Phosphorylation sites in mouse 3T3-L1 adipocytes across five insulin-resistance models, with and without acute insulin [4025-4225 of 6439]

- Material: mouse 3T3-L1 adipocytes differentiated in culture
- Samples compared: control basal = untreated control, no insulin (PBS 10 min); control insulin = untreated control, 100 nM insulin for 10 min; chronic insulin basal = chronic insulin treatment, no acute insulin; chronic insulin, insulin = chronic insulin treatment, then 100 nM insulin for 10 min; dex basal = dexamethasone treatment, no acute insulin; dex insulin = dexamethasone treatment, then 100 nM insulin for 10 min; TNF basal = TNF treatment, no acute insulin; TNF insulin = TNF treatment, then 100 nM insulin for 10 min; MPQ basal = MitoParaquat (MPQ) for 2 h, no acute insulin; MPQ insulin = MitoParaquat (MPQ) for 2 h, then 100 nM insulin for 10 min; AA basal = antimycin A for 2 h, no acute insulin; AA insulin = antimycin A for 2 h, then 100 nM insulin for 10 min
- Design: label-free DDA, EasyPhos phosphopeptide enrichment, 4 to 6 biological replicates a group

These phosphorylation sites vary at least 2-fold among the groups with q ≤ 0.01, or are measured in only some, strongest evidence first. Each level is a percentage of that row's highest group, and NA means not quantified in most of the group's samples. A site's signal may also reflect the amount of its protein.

Symbol	Site	Accession	Protein	control basal	control insulin	chronic insulin basal	chronic insulin, insulin	dex basal	dex insulin	TNF basal	TNF insulin	MPQ basal	MPQ insulin	AA basal	AA insulin
Slc20a2	S385	Q80UP8	Sodium-dependent phosphate transporter 2	52	100	48	NA	38	70	24	72	44	93	55	80
Srrm2	S850 and/or S851	Q8BTI8	Serine/arginine repetitive matrix protein 2	69	61	48	35	100	71	65	45	72	59	79	75
Mcrip1	S21	Q3UGS4	Mapk-regulated corepressor-interacting protein 1	62	56	79	83	46	44	100	94	59	63	57	54
Map1a	S2066	Q9QYR6	Microtubule-associated protein 1A	59	50	100	92	35	38	87	88	70	67	87	72
Fbrs	T434	Q8R089	Probable fibrosin-1	64	63	98	85	100	98	55	46	61	53	53	47
Golga1	S41	Q9CW79	Golgin subfamily A member 1	49	57	83	100	26	30	59	72	59	70	37	48
Ccdc6	S318	D3YZP9	Coiled-coil domain-containing protein 6	11	75	NA	74	NA	71	NA	100	91	97	NA	72
Tgfb1i1	T33	Q62219	Transforming growth factor beta-1-induced transcript 1 protein	28	29	41	59	37	39	100	90	50	53	41	44
Fcho2	S516	Q3UQN2	F-BAR domain only protein 2	15	100	NA	NA	NA	65	26	17	NA	90	100	86
Nab2	S159	Q61127	NGFI-A-binding protein 2	37	65	87	100	32	42	52	52	37	56	19	40
Cep170	S1104	Q6A065	Centrosomal protein of 170 kDa	76	25	85	58	72	31	94	35	90	38	100	41
Nbea	S1252	Q9EPN1	Neurobeachin	92	100	70	61	28	40	65	99	69	90	64	85
Dennd5a	S1085	Q6PAL8	DENN domain-containing protein 5A	100	57	70	NA	29	28	NA	47	87	55	58	39
Pdlim2	S134	Q8R1G6	PDZ and LIM domain protein 2	71	85	100	58	26	35	74	66	83	88	37	59
Usp24	Y50	B1AY13	Ubiquitin carboxyl-terminal hydrolase 24	47	100	NA	56	NA	95	34	58	46	94	37	57
Trps1	S1085	Q925H1	Zinc finger transcription factor Trps1	69	100	66	76	34	45	53	76	70	89	62	79
Srrm1	S781	Q52KI8	Serine/arginine repetitive matrix protein 1	80	55	94	67	80	58	37	25	74	73	68	100
Zfp36l2	S73	P23949	mRNA decay activator protein ZFP36L2	29	34	100	84	31	57	55	53	22	40	39	24
Prdx6	T44	O08709	Peroxiredoxin-6	45	NA	58	45	100	83	32	31	NA	31	42	NA
Gfm1	S92	Q8K0D5	Elongation factor G, mitochondrial	38	35	NA	NA	100	81	NA	NA	40	39	43	27
Pacsin3	S319	Q99JB8	Protein kinase C and casein kinase II substrate protein 3	70	57	98	99	90	100	63	48	96	77	81	68
Tmcc1	S410	Q69ZZ6	Transmembrane and coiled-coil domains protein 1	57	44	63	51	100	67	46	33	61	54	61	56
Trak1	T536	Q6PD31	Trafficking kinesin-binding protein 1	58	50	100	100	51	48	48	35	62	65	64	60
Tcf20	S1550	Q9EPQ8	Transcription factor 20	41	100	49	37	NA	57	43	65	29	75	37	63
Lyst	S216	P97412	Lysosomal-trafficking regulator	100	64	72	65	54	56	34	32	80	51	48	41
Add1	S586	Q9QYC0	Alpha-adducin	91	88	88	62	54	42	96	91	95	79	100	90
Itsn1	S895	Q9Z0R4	Intersectin-1	46	58	56	45	100	75	30	33	41	44	45	51
Ldb3	T119	Q9JKS4	LIM domain-binding protein 3	52	63	100	76	30	28	89	76	65	47	48	54
Ak2	S151	Q9WTP6	Adenylate kinase 2, mitochondrial	55	40	96	100	55	52	55	48	46	44	47	44
Trak1	S534	Q6PD31	Trafficking kinesin-binding protein 1	56	49	95	100	52	47	47	34	60	63	61	57
Traf3ip1	S316	Q149C2	TRAF3-interacting protein 1	22	35	34	NA	62	67	54	51	23	80	NA	100
Slc5a6	S585	Q5U4D8	Sodium-dependent multivitamin transporter	100	73	37	36	59	57	67	66	86	77	90	79
Map3k3	S237	Q61084	Mitogen-activated protein kinase kinase kinase 3	65	70	48	46	100	98	73	77	61	58	56	56
Jade3	S774 and/or S776	Q6IE82	Protein Jade-3	63	49	64	64	100	85	73	50	72	51	71	51
Gab2	S148	Q9Z1S8	GRB2-associated-binding protein 2	NA	NA	NA	NA	NA	NA	NA	25	NA	100	NA	18
Phldb1	S491	Q6PDH0	Pleckstrin homology-like domain family B member 1	47	48	27	51	39	100	58	55	49	64	37	50
Hivep1	S1030	Q03172	Zinc finger protein 40	39	72	41	49	58	87	63	100	45	79	NA	50
Ppp1r12a	S299	Q9DBR7	Protein phosphatase 1 regulatory subunit 12A	60	45	93	100	69	59	97	82	53	56	59	56
Eif4g1	S1231	Q6NZJ6	Eukaryotic translation initiation factor 4 gamma 1	67	88	80	90	42	70	81	100	50	63	46	61
Hnrnpul2	S186	Q00PI9	Heterogeneous nuclear ribonucleoprotein U-like protein 2	77	85	48	60	100	98	40	51	68	61	93	85
Dock7	T468	Q8R1A4	Dedicator of cytokinesis protein 7	NA	97	76	69	67	96	34	45	74	48	97	100
Atg16l1	S287	Q8C0J2	Autophagy-related protein 16-1	60	98	32	NA	48	100	42	51	45	94	41	73
MGI:1921461	S579	Q3TEI4	Uncharacterized protein C15orf39 homolog	64	64	98	100	65	60	58	48	64	61	64	58
Fsaf1	S7	Q8CIL4	40S small subunit processome assembly factor 1	56	45	67	80	100	90	100	79	60	46	NA	47
Zbed3	S191	Q9D0L1	Zinc finger BED domain-containing protein 3	72	48	63	70	45	17	100	90	76	51	64	61
Zdhhc5	S529	Q8VDZ4	Palmitoyltransferase ZDHHC5	100	80	96	99	56	46	87	72	96	92	79	75
Ccnt2	S477	Q7TQK0	Cyclin-T2	77	76	45	49	100	84	53	46	73	65	56	54
Rab7a	S111	P51150	Ras-related protein Rab-7a	65	71	98	100	51	48	64	55	61	61	62	55
Ash2l	S87	Q91X20	Set1/Ash2 histone methyltransferase complex subunit ASH2	NA	100	NA	34	NA	NA	NA	86	NA	21	NA	64
Acly	S457	Q91V92	ATP-citrate synthase	NA	100	NA	52	NA	55	NA	51	NA	NA	17	65
Smarca5	S115	Q91ZW3	SWI/SNF-related matrix-associated actin-dependent regulator of chromatin subfamily A member 5	69	74	41	43	35	45	78	100	53	55	46	53
Tjp2	Y1143 and/or S1151	Q9Z0U1	Tight junction protein 2	NA	100	52	NA	NA	69	36	74	NA	93	NA	49
Samd4b	S271	Q80XS6	Protein Smaug homolog 2	31	100	25	26	31	59	24	74	25	69	20	53
Ulk1	T754	O70405	Serine/threonine-protein kinase ULK1	31	50	38	100	48	56	25	64	43	58	41	67
Irf2bp2	S300	E9Q1P8	Interferon regulatory factor 2-binding protein 2	42	75	68	94	100	50	86	90	NA	26	NA	14
Comt	S261	O88587	Catechol O-methyltransferase	71	82	93	100	49	50	69	63	65	66	66	65
H1-5	T4	P43276	Histone H1.5	64	55	54	37	100	61	86	58	35	37	35	38
Znf609	T360	Q8BZ47	Zinc finger protein 609	87	64	100	90	88	84	50	20	99	72	99	78
Dmrta2	S204	A2A9A2	Doublesex- and mab-3-related transcription factor A2	53	45	67	68	30	NA	100	71	54	56	58	NA
Mast3	S1289	Q3U214	Microtubule-associated serine/threonine-protein kinase 3	93	100	93	98	91	83	43	48	84	88	38	47
Tle3	T328	Q08122	Transducin-like enhancer protein 3	47	31	100	61	NA	23	NA	34	40	30	NA	NA
Ppp2r5b	S16	Q6PD28	Serine/threonine-protein phosphatase 2A 56 kDa regulatory subunit beta isoform	NA	100	NA	NA	NA	48	NA	29	NA	62	NA	21
Mical1	S781	Q8VDP3	[F-actin]-monooxygenase MICAL1	87	78	55	57	25	35	82	79	96	95	100	74
H1-4	S36	P43274	Histone H1.4	39	25	NA	33	100	98	34	25	25	26	20	29
Aco2	S559	Q99KI0	Aconitate hydratase, mitochondrial	69	69	68	65	100	92	43	32	54	55	64	65
Irs1	S1214	P35569	Insulin receptor substrate 1	74	39	26	35	16	39	57	64	60	100	45	94
Map1a	S1208	Q9QYR6	Microtubule-associated protein 1A	53	48	89	96	39	36	100	92	50	50	63	50
Elac2	S797	Q80Y81	Zinc phosphodiesterase ELAC protein 2	97	81	71	61	64	57	44	49	100	86	83	87
Ulk1	S757	O70405	Serine/threonine-protein kinase ULK1	37	92	47	100	54	73	22	65	46	68	43	62
Ccne1	T393	Q61457	G1/S-specific cyclin-E1	53	100	29	20	NA	30	38	55	22	72	18	65
Bcl9	S906	Q9D219	B-cell CLL/lymphoma 9 protein	32	96	53	70	86	84	51	75	37	100	51	28
Vim	T48	P20152	Vimentin	NA	18	26	NA	NA	NA	NA	24	25	25	100	NA
Tnks1bp1	S887	P58871	182 kDa tankyrase-1-binding protein	34	90	50	55	59	84	62	100	46	98	41	77
Ftl1	S169	P29391	Ferritin light chain 1	33	37	56	100	29	NA	22	NA	35	36	23	NA
Phldb1	S535	Q6PDH0	Pleckstrin homology-like domain family B member 1	24	79	13	39	24	69	29	47	25	100	21	75
Vim	S299	P20152	Vimentin	45	32	29	23	100	79	61	56	42	29	53	40
Tcp11l2	S46	Q8K1H7	T-complex protein 11-like protein 2	62	16	31	57	100	55	38	16	NA	NA	38	NA
Per1	S978 and/or S979	O35973	Period circadian protein homolog 1	53	45	75	72	100	78	44	36	50	45	57	41
Coq9	Y77 and/or T78	Q8K1Z0	Ubiquinone biosynthesis protein COQ9, mitochondrial	31	33	100	78	64	62	58	42	38	35	52	39
Srrm2	S829	Q8BTI8	Serine/arginine repetitive matrix protein 2	70	67	53	36	98	100	70	19	80	66	46	55
Cep135	T637	Q6P5D4	Centrosomal protein of 135 kDa	42	47	61	74	100	79	82	66	50	60	48	48
Tjap1	S442	Q9DCD5	Tight junction-associated protein 1	47	59	73	93	44	57	100	100	52	76	59	57
Il10rb	S334	Q61190	Interleukin-10 receptor subunit beta	40	47	73	100	52	50	63	60	50	69	56	56
Jcad	T999	Q5DTX6	Junctional cadherin 5-associated protein	24	13	42	100	17	NA	NA	NA	30	NA	37	24
Eya3	S199	P97480	Protein phosphatase EYA3	62	32	69	100	44	29	37	NA	54	26	16	8
Epb41l1	T732	Q9Z2H5	Band 4.1-like protein 1	18	14	100	58	40	17	23	43	28	16	31	27
Mia2	S1154	Q91ZV0	Melanoma inhibitory activity protein 2	65	43	65	65	100	80	75	53	73	62	57	53
Sh3glb2	S400	Q8R3V5	Endophilin-B2	78	70	100	84	47	36	57	53	71	60	79	56
Prkag2	S143	Q91WG5	5'-AMP-activated protein kinase subunit gamma-2	61	100	19	82	62	94	50	53	51	95	51	60
Tnks1bp1	S866	P58871	182 kDa tankyrase-1-binding protein	51	48	65	81	56	52	92	100	55	58	54	54
Map6	S632	Q7TSJ2	Microtubule-associated protein 6	41	44	78	81	31	29	100	94	32	38	40	38
Golgb1	S1792	E9PVZ8	Golgin B1	56	44	93	100	96	76	74	63	65	61	72	62
Sos1	T1208	Q62245	Son of sevenless homolog 1	NA	100	NA	NA	NA	49	NA	24	NA	42	NA	27
Cgnl1	S416	Q6AW69	Cingulin-like protein 1	48	51	96	100	47	52	80	75	50	53	41	33
Immt	S128	Q8CAQ8	MICOS complex subunit Mic60	23	20	38	25	95	100	18	31	24	30	19	32
Plpp3	S298	Q99JY8	Phospholipid phosphatase 3	49	88	33	37	NA	36	42	100	29	54	36	61
Tab3	S5	Q571K4	TGF-beta-activated kinase 1 and MAP3K7-binding protein 3	49	65	NA	30	80	100	48	37	36	45	61	52
Phb2	S293	O35129	Prohibitin-2	92	78	41	39	99	82	100	96	65	79	64	73
Lrig1	S1066	P70193	Leucine-rich repeats and immunoglobulin-like domains protein 1	55	57	100	81	22	28	28	17	77	63	60	34
Rnf6	S183	Q9DBU5	E3 ubiquitin-protein ligase RNF6	70	42	97	91	100	62	87	48	83	53	83	61
Slc16a10	S501	Q3U9N9	Monocarboxylate transporter 10	NA	34	62	15	NA	16	NA	NA	NA	58	88	100
Ftsj3	S576	Q9DBE9	pre-rRNA 2'-O-ribose RNA methyltransferase FTSJ3	57	59	42	44	90	82	100	77	54	44	51	46
Phip	T1746	Q8VDD9	PH-interacting protein	25	75	NA	51	34	100	20	66	22	70	23	59
Rab12	S20	P35283	Ras-related protein Rab-12	100	72	55	62	41	47	62	64	88	66	81	79
Nufip2	S626	Q5F2E7	FMR1-interacting protein NUFIP2	50	93	83	78	53	81	82	100	38	83	36	57
Cops7a	T231	Q9CZ04	COP9 signalosome complex subunit 7a	57	65	NA	NA	NA	19	72	100	44	90	NA	14
Ptpn14	S620	Q62130	Tyrosine-protein phosphatase non-receptor type 14	99	36	51	NA	100	36	58	56	91	29	97	79
Fbln2	S386	P37889	Fibulin-2	NA	NA	NA	100	23	22	NA	63	100	NA	NA	85
Thumpd3	S182	P97770	tRNA (guanine(6)-N(2))-methyltransferase THUMP3	NA	100	NA	NA	NA	82	NA	NA	NA	22	NA	55
Ripk1	S313	Q60855	Receptor-interacting serine/threonine-protein kinase 1	76	100	44	41	52	70	39	53	63	78	71	86
Eif4ebp1	S6	Q60876	Eukaryotic translation initiation factor 4E-binding protein 1	NA	82	NA	59	NA	54	NA	54	NA	100	NA	52
Fam171a1	S544	A2ATK9	Family with sequence similarity 171, member A1	98	70	77	73	60	48	82	62	100	81	95	76
Ddx20	S568	Q9JJY4	Probable ATP-dependent RNA helicase DDX20	NA	50	NA	42	19	22	80	100	35	47	33	NA
Sorbs1	S299	Q62417	Sorbin and SH3 domain-containing protein 1	64	62	100	86	46	40	52	39	70	66	79	60
Ark2n	S66	Q8BH50	Protein ARK2N	50	84	51	63	49	67	47	71	41	100	38	69
Zfyve26	S607	Q5DU37	Zinc finger FYVE domain-containing protein 26	100	87	33	34	40	NA	17	28	NA	48	67	71
Rragc	S94	Q99K70	Ras-related GTP-binding protein C	100	81	43	NA	28	28	40	54	88	62	75	58
Acaca	S25	Q5SWU9	Acetyl-CoA carboxylase 1	100	61	82	55	20	22	48	66	81	68	55	72
Sash1	S435	P59808	SAM and SH3 domain-containing protein 1	42	44	36	48	37	51	96	100	51	56	46	45
Egfr	S1166	Q01279	Epidermal growth factor receptor	69	63	55	43	55	33	90	100	57	35	42	37
Ep400	S1650	Q8CHI8	E1A-binding protein p400	92	100	32	36	42	52	43	59	75	74	66	91
Tm7sf2	S322	Q71KT5	Delta(14)-sterol reductase TM7SF2	NA	38	20	19	57	62	NA	NA	37	14	NA	100
Fam114a1	T197	Q9D281	Protein Noxp20	59	66	52	62	44	41	100	98	48	68	50	63
Srrm2	S1649	Q8BTI8	Serine/arginine repetitive matrix protein 2	49	47	44	26	100	65	26	30	42	52	49	57
Akap11	S434	E9Q774		NA	94	NA	18	NA	44	NA	55	NA	100	NA	58
Xpc	S875 and/or S876	P51612	DNA repair protein complementing XP-C cells homolog	88	88	47	41	100	100	64	69	81	73	76	81
Hdac6	S42	Q9Z2V5	Protein deacetylase HDAC6	NA	70	89	100	26	28	81	52	96	68	71	55
Hk2	S122	O08528	Hexokinase-2	96	65	33	36	100	100	45	44	64	61	65	53
Sec16a	S2043	E9QAT4	Protein transport protein Sec16A	43	38	42	29	51	60	21	24	39	43	80	100
Stat3	S719	P42227	Signal transducer and activator of transcription 3	14	100	18	NA	NA	28	9	56	NA	56	11	20
Epb41l3	S63	Q9WV92	Band 4.1-like protein 3	62	46	38	33	35	28	99	100	62	46	46	47
Nup98	S1027	Q6PFD9	Nuclear pore complex protein Nup98-Nup96	56	83	40	43	60	100	42	54	45	70	39	54
Ptpn12	S448	P35831	Tyrosine-protein phosphatase non-receptor type 12	90	57	100	89	87	72	51	70	71	53	35	41
Mycbp2	Y2946	Q7TPH6	E3 ubiquitin-protein ligase MYCBP2	50	NA	29	47	20	74	16	NA	41	100	14	NA
Pip4k2b	Y320	Q80XI4	Phosphatidylinositol 5-phosphate 4-kinase type-2 beta	33	100	25	36	24	43	15	58	31	48	26	41
Ints6	S800	Q6PCM2	Integrator complex subunit 6	30	25	NA	NA	100	93	38	40	28	23	51	52
Golgb1	S2989	E9PVZ8	Golgin B1	46	41	83	100	91	81	71	63	60	64	75	68
Srsf9	S198 and/or S200	Q9D0B0	Serine/arginine-rich splicing factor 9	45	38	46	52	100	70	71	65	53	55	79	59
Depdc5	S1043	P61460	GATOR1 complex protein DEPDC5	100	NA	35	43	NA	NA	81	26	74	NA	49	39
Gys1	S652	Q9Z1E4	Glycogen [starch] synthase, muscle	85	100	64	71	43	36	36	44	74	70	74	71
Ifih1	T298	Q8R5F7	Interferon-induced helicase C domain-containing protein 1	20	18	8	5	5	6	NA	100	NA	10	NA	NA
Abcd2	S58	Q61285	ATP-binding cassette sub-family D member 2	100	87	83	80	NA	NA	30	36	75	58	73	89
Cfdp1	T202	O88271	Craniofacial development protein 1	27	55	16	50	25	100	47	79	36	83	39	87
Mzt2	S122	Q9CQ25	Mitotic-spindle organizing protein 2	68	36	69	100	NA	32	49	44	23	44	NA	33
Gja1	S369	P23242	Gap junction alpha-1 protein	NA	30	100	98	32	NA	37	46	29	29	38	28
Epn1	S453	Q80VP1	Epsin-1	17	100	36	36	18	41	50	36	28	90	24	34
Cavin1	T40	O54724	Caveolae-associated protein 1	54	43	25	35	100	77	50	54	50	43	69	47
Cast	T479	P51125	Calpastatin	68	54	94	100	51	42	90	76	75	75	87	80
Sptan1	S1217	P16546	Spectrin alpha chain, non-erythrocytic 1	76	58	49	49	97	75	98	77	88	85	100	83
Nup153	S331	E9Q3G8	Nuclear pore complex protein Nup153	69	28	73	45	99	57	63	41	100	39	72	34
Slc20a2	S256 and/or S259	Q80UP8	Sodium-dependent phosphate transporter 2	80	94	47	67	27	35	68	70	83	100	84	85
Ahnak	S4678	E9Q616	AHNAK nucleoprotein	40	49	53	54	66	41	44	53	52	49	100	91
Samd14	S179	Q8K070	Sterile alpha motif domain-containing protein 14	67	62	77	84	27	31	100	58	68	83	66	72
Smcr8	S520	Q3UMB5	Guanine nucleotide exchange protein SMCR8	NA	31	NA	NA	70	25	22	18	13	24	100	85
Gnas	S1091	Q6R0H7	Guanine nucleotide-binding protein G(s) subunit alpha isoforms XLas	85	80	100	97	20	58	84	84	77	78	84	83
Pcm1	S119	Q9R0L6	Pericentriolar material 1 protein	79	37	97	94	91	64	100	73	80	61	62	49
Nbeal1	S1401	E9PYP2	Neurobeachin like 1	100	59	37	24	70	47	38	49	80	48	68	70
Zc2hc1a	T243	Q8BJH1	Zinc finger C2HC domain-containing protein 1A	58	48	62	74	45	43	100	87	77	75	78	69
Ankrd44	S983	B2RXR6	Serine/threonine-protein phosphatase 6 regulatory ankyrin repeat subunit B	66	100	64	75	52	69	56	70	44	67	48	65
H1-0	S92	P10922	Histone H1.0	100	58	29	20	63	NA	35	31	74	NA	41	72
Ncoa1	S22	P70365	Nuclear receptor coactivator 1	65	67	71	71	91	100	55	43	59	63	61	57
Acadm	S70	P45952	Medium-chain specific acyl-CoA dehydrogenase, mitochondrial	61	62	53	46	100	90	93	66	55	57	60	47
Akt1	S124	P31750	RAC-alpha serine/threonine-protein kinase	100	94	38	44	57	63	50	66	81	86	65	79
Nid2	S345	O88322	Nidogen-2	95	61	67	96	24	23	69	100	68	70	83	91
Sh2d3c	S435	Q9QZS8	SH2 domain-containing protein 3C	91	100	42	32	NA	NA	43	59	79	99	62	73
Strip1	S341	Q8C079	Striatin-interacting protein 1	44	44	40	22	100	70	57	47	62	47	56	60
Nfic	S339	P70255	Nuclear factor 1 C-type	68	64	100	69	54	39	72	69	66	54	88	67
Src	S17	P05480	Proto-oncogene tyrosine-protein kinase Src	83	69	56	48	54	47	93	100	76	60	68	73
Eps15l1	S247	Q60902	Epidermal growth factor receptor substrate 15-like 1	NA	NA	NA	NA	85	37	11	12	NA	NA	91	100
Eml4	S146	Q3UMY5	Echinoderm microtubule-associated protein-like 4	77	63	42	42	48	41	95	100	76	61	67	57
Nhsl3	S909	A2A7S8	NHS-like protein 3	59	64	98	92	44	49	100	99	70	81	54	55
Dennd4c	S1662	A6H8H2	DENN domain-containing protein 4C	NA	24	3	12	NA	NA	9	29	20	NA	100	NA
Prpf31	S451	Q8CCF0	U4/U6 small nuclear ribonucleoprotein Prp31	36	35	35	31	86	100	54	47	50	35	47	41
Foxk2	S389	Q3UCQ1	Forkhead box protein K2	56	81	78	100	61	73	74	83	48	76	56	69
Dgcr8	S275	Q9EQM6	Microprocessor complex subunit DGCR8	27	NA	47	86	46	100	68	20	NA	58	NA	12
Mif	S91	P34884	Macrophage migration inhibitory factor	57	51	92	100	59	45	63	53	60	57	64	54
Ncoa6	S1552	Q9JL19	Nuclear receptor coactivator 6	66	56	64	79	100	81	60	69	75	35	73	27
Fam117b	S190	Q3U3E2	Protein FAM117B	NA	NA	87	100	45	38	NA	NA	NA	15	NA	NA
Map4	S381	P27546	Microtubule-associated protein 4	29	34	NA	41	31	54	56	44	NA	44	100	68
Scrib	T951	Q80U72	Protein scribble homolog	17	100	36	NA	NA	92	NA	73	26	83	20	41
Depdc5	Y591	P61460	GATOR1 complex protein DEPDC5	69	40	26	43	42	42	14	52	41	100	37	86
Atxn2	S832	O70305	Ataxin-2	68	57	100	99	70	62	60	45	62	66	75	54
Plin4	S20	O88492	Perilipin-4	82	67	50	38	46	27	100	64	68	66	48	36
Phlpp2	S1207	Q8BXA7	PH domain leucine-rich repeat-containing protein phosphatase 2	100	80	44	NA	74	28	92	89	97	74	89	86
Cobll1	S1060	Q3UMF0	Cordon-bleu protein-like 1	28	41	47	63	83	100	48	46	18	37	26	31
Dync1li2	S411	Q6PDL0	Cytoplasmic dynein 1 light intermediate chain 2	77	NA	68	57	22	36	87	100	40	NA	NA	46
Pcdh7	S1185	A0A0A6YY83	Protocadherin 7	26	26	NA	41	NA	25	100	85	35	28	41	32
Mast3	S159	Q3U214	Microtubule-associated serine/threonine-protein kinase 3	69	100	NA	NA	32	61	NA	34	72	74	46	63
Reps1	S536	O54916	RalBP1-associated Eps domain-containing protein 1	26	100	31	NA	NA	58	43	95	33	100	32	63
Tom1	S464	O88746	Target of Myb1 membrane trafficking protein	21	NA	54	86	26	NA	56	NA	40	NA	13	100
Trappc8	S275	A0A286YCX6	Trafficking protein particle complex 8	NA	22	19	19	NA	59	20	NA	29	24	NA	100
Crocc	S1479	Q8CJ40	Rootletin	46	NA	NA	18	100	80	40	47	64	44	41	NA
Tbc1d12	S205	Q6A039	TBC1 domain family member 12	100	56	82	43	73	49	92	69	91	47	69	54
Eepd1	S10	Q3TGW2	Endonuclease/exonuclease/phosphatase family domain-containing protein 1	56	51	49	47	43	100	37	38	44	47	NA	NA
Stxbp5	S783	Q8K400	Syntaxin-binding protein 5	42	93	32	25	74	80	25	55	63	100	39	98
Aff1	S197	O88573	AF4/FMR2 family member 1	57	40	55	59	92	59	100	78	67	34	57	42
Pc	S386	Q05920	Pyruvate carboxylase, mitochondrial	94	87	55	56	92	98	46	44	84	80	91	100
Atxn2	T710	O70305	Ataxin-2	69	46	84	100	63	63	55	46	60	61	44	39
Bcl6	S334	P41183	B-cell lymphoma 6 protein homolog	73	82	96	100	47	54	16	23	87	73	73	74
Tns1	S1363	E9Q0S6	Tensin-1	91	77	73	73	96	100	61	47	86	74	78	73
Pum1	S710	Q80U78	Pumilio homolog 1	100	90	52	24	95	63	73	79	94	79	56	75